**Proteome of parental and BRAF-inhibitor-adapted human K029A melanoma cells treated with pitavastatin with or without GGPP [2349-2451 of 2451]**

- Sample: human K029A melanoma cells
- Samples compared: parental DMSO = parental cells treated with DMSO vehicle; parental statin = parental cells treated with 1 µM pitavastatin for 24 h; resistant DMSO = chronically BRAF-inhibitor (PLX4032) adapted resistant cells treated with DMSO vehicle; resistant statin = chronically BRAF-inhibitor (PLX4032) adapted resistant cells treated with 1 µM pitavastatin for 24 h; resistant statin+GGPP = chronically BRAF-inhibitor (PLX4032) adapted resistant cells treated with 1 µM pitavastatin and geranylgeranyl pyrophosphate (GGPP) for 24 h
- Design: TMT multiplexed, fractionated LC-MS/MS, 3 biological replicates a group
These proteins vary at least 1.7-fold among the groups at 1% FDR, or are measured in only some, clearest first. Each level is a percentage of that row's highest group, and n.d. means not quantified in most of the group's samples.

{"gene name": "CENPP", "parental DMSO": 100, "parental statin": 94, "resistant DMSO": 66, "resistant statin": 53, "resistant statin+GGPP": 60}
{"gene name": "PHF23", "parental DMSO": 57, "parental statin": 56, "resistant DMSO": 97, "resistant statin": 100, "resistant statin+GGPP": 93}
{"gene name": "ATF1", "parental DMSO": 55, "parental statin": 55, "resistant DMSO": 100, "resistant statin": 76, "resistant statin+GGPP": 89}
{"gene name": "AP5B1", "parental DMSO": 100, "parental statin": 91, "resistant DMSO": 59, "resistant statin": 55, "resistant statin+GGPP": 55}
{"gene name": "CEP78", "parental DMSO": 100, "parental statin": 99, "resistant DMSO": 75, "resistant statin": 57, "resistant statin+GGPP": 67}
{"gene name": "GOLPH3L", "parental DMSO": 57, "parental statin": 64, "resistant DMSO": 100, "resistant statin": 89, "resistant statin+GGPP": 85}
{"gene name": "DCUN1D3", "parental DMSO": 56, "parental statin": 53, "resistant DMSO": 84, "resistant statin": 100, "resistant statin+GGPP": 77}
{"gene name": "TIPIN", "parental DMSO": 60, "parental statin": 55, "resistant DMSO": 100, "resistant statin": 74, "resistant statin+GGPP": 98}
{"gene name": "USP13", "parental DMSO": 96, "parental statin": 100, "resistant DMSO": 59, "resistant statin": 55, "resistant statin+GGPP": 54}
{"gene name": "ATXN3", "parental DMSO": 53, "parental statin": 53, "resistant DMSO": 71, "resistant statin": 100, "resistant statin+GGPP": 98}
{"gene name": "DNAJC15", "parental DMSO": 100, "parental statin": 77, "resistant DMSO": 85, "resistant statin": 50, "resistant statin+GGPP": 70}
{"gene name": "COMMD7", "parental DMSO": 100, "parental statin": 97, "resistant DMSO": 66, "resistant statin": 55, "resistant statin+GGPP": 57}
{"gene name": "CNTRL", "parental DMSO": 93, "parental statin": 100, "resistant DMSO": 54, "resistant statin": 55, "resistant statin+GGPP": 54}
{"gene name": "MTFR1", "parental DMSO": 100, "parental statin": 92, "resistant DMSO": 68, "resistant statin": 52, "resistant statin+GGPP": 58}
{"gene name": "ENPP1", "parental DMSO": 95, "parental statin": 100, "resistant DMSO": 54, "resistant statin": 67, "resistant statin+GGPP": 61}
{"gene name": "ARL1", "parental DMSO": 100, "parental statin": 91, "resistant DMSO": 57, "resistant statin": 66, "resistant statin+GGPP": 68}
{"gene name": "MED22", "parental DMSO": 52, "parental statin": 52, "resistant DMSO": 79, "resistant statin": 85, "resistant statin+GGPP": 100}
{"gene name": "TTL", "parental DMSO": 95, "parental statin": 100, "resistant DMSO": 58, "resistant statin": 56, "resistant statin+GGPP": 54}
{"gene name": "ELOF1", "parental DMSO": 50, "parental statin": 59, "resistant DMSO": 91, "resistant statin": 87, "resistant statin+GGPP": 100}
{"gene name": "ERG28", "parental DMSO": 98, "parental statin": 100, "resistant DMSO": 63, "resistant statin": 56, "resistant statin+GGPP": 55}
{"gene name": "CD99L2", "parental DMSO": 87, "parental statin": 100, "resistant DMSO": 58, "resistant statin": 84, "resistant statin+GGPP": 72}
{"gene name": "PROSER2", "parental DMSO": 57, "parental statin": 56, "resistant DMSO": 100, "resistant statin": 77, "resistant statin+GGPP": 90}
{"gene name": "FBXO38", "parental DMSO": 53, "parental statin": 58, "resistant DMSO": 81, "resistant statin": 100, "resistant statin+GGPP": 85}
{"gene name": "FNIP1", "parental DMSO": 85, "parental statin": 100, "resistant DMSO": 58, "resistant statin": 67, "resistant statin+GGPP": 56}
{"gene name": "FRMD8", "parental DMSO": 51, "parental statin": 53, "resistant DMSO": 95, "resistant statin": 100, "resistant statin+GGPP": 81}
{"gene name": "GID8", "parental DMSO": 96, "parental statin": 100, "resistant DMSO": 54, "resistant statin": 77, "resistant statin+GGPP": 83}
{"gene name": "UPRT", "parental DMSO": 99, "parental statin": 100, "resistant DMSO": 61, "resistant statin": 70, "resistant statin+GGPP": 53}
{"gene name": "ZNF724", "parental DMSO": 58, "parental statin": 53, "resistant DMSO": 94, "resistant statin": 73, "resistant statin+GGPP": 100}
{"gene name": "SV2A", "parental DMSO": 56, "parental statin": 54, "resistant DMSO": 80, "resistant statin": 100, "resistant statin+GGPP": 97}
{"gene name": "FOXP1", "parental DMSO": 55, "parental statin": 56, "resistant DMSO": 97, "resistant statin": 94, "resistant statin+GGPP": 100}
{"gene name": "SFMBT1", "parental DMSO": 100, "parental statin": 96, "resistant DMSO": 55, "resistant statin": 49, "resistant statin+GGPP": 53}
{"gene name": "PLK2", "parental DMSO": 56, "parental statin": 59, "resistant DMSO": 96, "resistant statin": 100, "resistant statin+GGPP": 91}
{"gene name": "STARD3", "parental DMSO": 93, "parental statin": 100, "resistant DMSO": 57, "resistant statin": 75, "resistant statin+GGPP": 60}
{"gene name": "SIN3B", "parental DMSO": 58, "parental statin": 55, "resistant DMSO": 89, "resistant statin": 100, "resistant statin+GGPP": 99}
{"gene name": "ADAM15", "parental DMSO": 56, "parental statin": 59, "resistant DMSO": 100, "resistant statin": 89, "resistant statin+GGPP": 98}
{"gene name": "ZFAND6", "parental DMSO": 98, "parental statin": 100, "resistant DMSO": 58, "resistant statin": 62, "resistant statin+GGPP": 60}
{"gene name": "SGCE", "parental DMSO": 59, "parental statin": 63, "resistant DMSO": 47, "resistant statin": 100, "resistant statin+GGPP": 52}
{"gene name": "TMEM41A", "parental DMSO": 91, "parental statin": 100, "resistant DMSO": 60, "resistant statin": 59, "resistant statin+GGPP": 57}
{"gene name": "SKA2", "parental DMSO": 82, "parental statin": 67, "resistant DMSO": 92, "resistant statin": 54, "resistant statin+GGPP": 100}
{"gene name": "EIF2AK3", "parental DMSO": 90, "parental statin": 89, "resistant DMSO": 48, "resistant statin": 100, "resistant statin+GGPP": 49}
{"gene name": "GTPBP2", "parental DMSO": 82, "parental statin": 100, "resistant DMSO": 54, "resistant statin": 68, "resistant statin+GGPP": 48}
{"gene name": "CYP1A1", "parental DMSO": 49, "parental statin": 59, "resistant DMSO": 69, "resistant statin": 86, "resistant statin+GGPP": 100}
{"gene name": "MED30", "parental DMSO": 54, "parental statin": 55, "resistant DMSO": 100, "resistant statin": 91, "resistant statin+GGPP": 96}
{"gene name": "TTC31", "parental DMSO": 62, "parental statin": 53, "resistant DMSO": 100, "resistant statin": 69, "resistant statin+GGPP": 94}
{"gene name": "ORC6", "parental DMSO": 60, "parental statin": 65, "resistant DMSO": 100, "resistant statin": 55, "resistant statin+GGPP": 87}
{"gene name": "SPATA2", "parental DMSO": 57, "parental statin": 57, "resistant DMSO": 100, "resistant statin": 100, "resistant statin+GGPP": 96}
{"gene name": "DUS4L", "parental DMSO": 59, "parental statin": 50, "resistant DMSO": 98, "resistant statin": 100, "resistant statin+GGPP": 85}
{"gene name": "SFT2D3", "parental DMSO": 91, "parental statin": 100, "resistant DMSO": 57, "resistant statin": 70, "resistant statin+GGPP": 56}
{"gene name": "SNX15", "parental DMSO": 59, "parental statin": 52, "resistant DMSO": 92, "resistant statin": 100, "resistant statin+GGPP": 79}
{"gene name": "ADAT1", "parental DMSO": 58, "parental statin": 52, "resistant DMSO": 100, "resistant statin": 93, "resistant statin+GGPP": 86}
{"gene name": "CDCA5", "parental DMSO": 88, "parental statin": 91, "resistant DMSO": 100, "resistant statin": 57, "resistant statin+GGPP": 89}
{"gene name": "SUSD5", "parental DMSO": 60, "parental statin": 58, "resistant DMSO": 94, "resistant statin": 97, "resistant statin+GGPP": 100}
{"gene name": "HMGB2", "parental DMSO": 61, "parental statin": 46, "resistant DMSO": 93, "resistant statin": 91, "resistant statin+GGPP": 100}
{"gene name": "KEAP1", "parental DMSO": 56, "parental statin": 58, "resistant DMSO": 100, "resistant statin": 99, "resistant statin+GGPP": 90}
{"gene name": "PXMP2", "parental DMSO": 100, "parental statin": 96, "resistant DMSO": 57, "resistant statin": 66, "resistant statin+GGPP": 55}
{"gene name": "URM1", "parental DMSO": 64, "parental statin": 54, "resistant DMSO": 100, "resistant statin": 77, "resistant statin+GGPP": 96}
{"gene name": "JMY", "parental DMSO": 59, "parental statin": 54, "resistant DMSO": 81, "resistant statin": 100, "resistant statin+GGPP": 88}
{"gene name": "GEN1", "parental DMSO": 100, "parental statin": 96, "resistant DMSO": 83, "resistant statin": 51, "resistant statin+GGPP": 86}
{"gene name": "CSNK1E", "parental DMSO": 100, "parental statin": 85, "resistant DMSO": 63, "resistant statin": 50, "resistant statin+GGPP": 54}
{"gene name": "FZD7", "parental DMSO": 65, "parental statin": 81, "resistant DMSO": 60, "resistant statin": 100, "resistant statin+GGPP": 56}
{"gene name": "NDUFA6", "parental DMSO": 100, "parental statin": 90, "resistant DMSO": 55, "resistant statin": 58, "resistant statin+GGPP": 56}
{"gene name": "CDC34", "parental DMSO": 53, "parental statin": 68, "resistant DMSO": 100, "resistant statin": 73, "resistant statin+GGPP": 96}
{"gene name": "TMLHE", "parental DMSO": 99, "parental statin": 100, "resistant DMSO": 57, "resistant statin": 74, "resistant statin+GGPP": 54}
{"gene name": "BRD8", "parental DMSO": 51, "parental statin": 48, "resistant DMSO": 74, "resistant statin": 74, "resistant statin+GGPP": 100}
{"gene name": "AGPAT3", "parental DMSO": 100, "parental statin": 100, "resistant DMSO": 56, "resistant statin": 63, "resistant statin+GGPP": 61}
{"gene name": "NKX2-5", "parental DMSO": 100, "parental statin": 97, "resistant DMSO": 88, "resistant statin": 56, "resistant statin+GGPP": 80}
{"gene name": "RFX7", "parental DMSO": 94, "parental statin": 100, "resistant DMSO": 74, "resistant statin": 57, "resistant statin+GGPP": 71}
{"gene name": "B4GALT5", "parental DMSO": 57, "parental statin": 84, "resistant DMSO": 58, "resistant statin": 100, "resistant statin+GGPP": 66}
{"gene name": "MCRIP2", "parental DMSO": 100, "parental statin": 92, "resistant DMSO": 80, "resistant statin": 57, "resistant statin+GGPP": 87}
{"gene name": "MOCS1", "parental DMSO": 99, "parental statin": 100, "resistant DMSO": 58, "resistant statin": 59, "resistant statin+GGPP": 55}
{"gene name": "THAP11", "parental DMSO": 57, "parental statin": 58, "resistant DMSO": 99, "resistant statin": 89, "resistant statin+GGPP": 100}
{"gene name": "SMARCD1", "parental DMSO": 42, "parental statin": 43, "resistant DMSO": 100, "resistant statin": 68, "resistant statin+GGPP": 56}
{"gene name": "SIPA1", "parental DMSO": 57, "parental statin": 51, "resistant DMSO": 80, "resistant statin": 100, "resistant statin+GGPP": 81}
{"gene name": "ATP5MC2", "parental DMSO": 100, "parental statin": 98, "resistant DMSO": 61, "resistant statin": 56, "resistant statin+GGPP": 64}
{"gene name": "PSD3", "parental DMSO": 100, "parental statin": 98, "resistant DMSO": 54, "resistant statin": 68, "resistant statin+GGPP": 56}
{"gene name": "KMT5B", "parental DMSO": 77, "parental statin": 86, "resistant DMSO": 53, "resistant statin": 100, "resistant statin+GGPP": 68}
{"gene name": "VMA21", "parental DMSO": 59, "parental statin": 57, "resistant DMSO": 100, "resistant statin": 62, "resistant statin+GGPP": 81}
{"gene name": "SAMD1", "parental DMSO": 57, "parental statin": 61, "resistant DMSO": 95, "resistant statin": 100, "resistant statin+GGPP": 84}
{"gene name": "OCIAD1", "parental DMSO": 63, "parental statin": 54, "resistant DMSO": 100, "resistant statin": 100, "resistant statin+GGPP": 100}
{"gene name": "LATS1", "parental DMSO": 88, "parental statin": 88, "resistant DMSO": 93, "resistant statin": 55, "resistant statin+GGPP": 100}
{"gene name": "ARSB", "parental DMSO": 98, "parental statin": 100, "resistant DMSO": 55, "resistant statin": 66, "resistant statin+GGPP": 61}
{"gene name": "SLC25A33", "parental DMSO": 94, "parental statin": 100, "resistant DMSO": 60, "resistant statin": 54, "resistant statin+GGPP": 61}
{"gene name": "SHQ1", "parental DMSO": 78, "parental statin": 78, "resistant DMSO": 100, "resistant statin": 51, "resistant statin+GGPP": 95}
{"gene name": "CHSY3", "parental DMSO": 100, "parental statin": 99, "resistant DMSO": 54, "resistant statin": 76, "resistant statin+GGPP": 63}
{"gene name": "CBS", "parental DMSO": 100, "parental statin": 92, "resistant DMSO": 63, "resistant statin": 56, "resistant statin+GGPP": 73}
{"gene name": "RETREG3", "parental DMSO": 85, "parental statin": 100, "resistant DMSO": 63, "resistant statin": 62, "resistant statin+GGPP": 53}
{"gene name": "RELT", "parental DMSO": 57, "parental statin": 61, "resistant DMSO": 93, "resistant statin": 90, "resistant statin+GGPP": 100}
{"gene name": "DYNC2I1", "parental DMSO": 54, "parental statin": 54, "resistant DMSO": 93, "resistant statin": 100, "resistant statin+GGPP": 85}
{"gene name": "THUMPD2", "parental DMSO": 99, "parental statin": 100, "resistant DMSO": 77, "resistant statin": 56, "resistant statin+GGPP": 74}
{"gene name": "HMGN4", "parental DMSO": 86, "parental statin": 100, "resistant DMSO": 56, "resistant statin": 71, "resistant statin+GGPP": 68}
{"gene name": "MARCHF7", "parental DMSO": 92, "parental statin": 100, "resistant DMSO": 66, "resistant statin": 56, "resistant statin+GGPP": 65}
{"gene name": "NPEPL1", "parental DMSO": 60, "parental statin": 57, "resistant DMSO": 78, "resistant statin": 100, "resistant statin+GGPP": 84}
{"gene name": "PSPH", "parental DMSO": 100, "parental statin": 92, "resistant DMSO": 56, "resistant statin": 69, "resistant statin+GGPP": 61}
{"gene name": "NFIB", "parental DMSO": 53, "parental statin": 49, "resistant DMSO": 100, "resistant statin": 77, "resistant statin+GGPP": 84}
{"gene name": "ERF", "parental DMSO": 57, "parental statin": 69, "resistant DMSO": 100, "resistant statin": 96, "resistant statin+GGPP": 95}
{"gene name": "NIP7", "parental DMSO": 57, "parental statin": 60, "resistant DMSO": 100, "resistant statin": 85, "resistant statin+GGPP": 89}
{"gene name": "DERL3", "parental DMSO": 54, "parental statin": 57, "resistant DMSO": 98, "resistant statin": 100, "resistant statin+GGPP": 91}
{"gene name": "ZNF655", "parental DMSO": 56, "parental statin": 70, "resistant DMSO": 95, "resistant statin": 91, "resistant statin+GGPP": 100}
{"gene name": "NUMBL", "parental DMSO": 52, "parental statin": 57, "resistant DMSO": 91, "resistant statin": 100, "resistant statin+GGPP": 79}
{"gene name": "CRELD2", "parental DMSO": 100, "parental statin": 94, "resistant DMSO": 48, "resistant statin": 73, "resistant statin+GGPP": 71}
{"gene name": "HELZ2", "parental DMSO": 62, "parental statin": 58, "resistant DMSO": 65, "resistant statin": 100, "resistant statin+GGPP": 72}
{"gene name": "SHKBP1", "parental DMSO": 69, "parental statin": 57, "resistant DMSO": 97, "resistant statin": 100, "resistant statin+GGPP": 81}
{"gene name": "DAAM1", "parental DMSO": 94, "parental statin": 88, "resistant DMSO": 55, "resistant statin": 100, "resistant statin+GGPP": 77}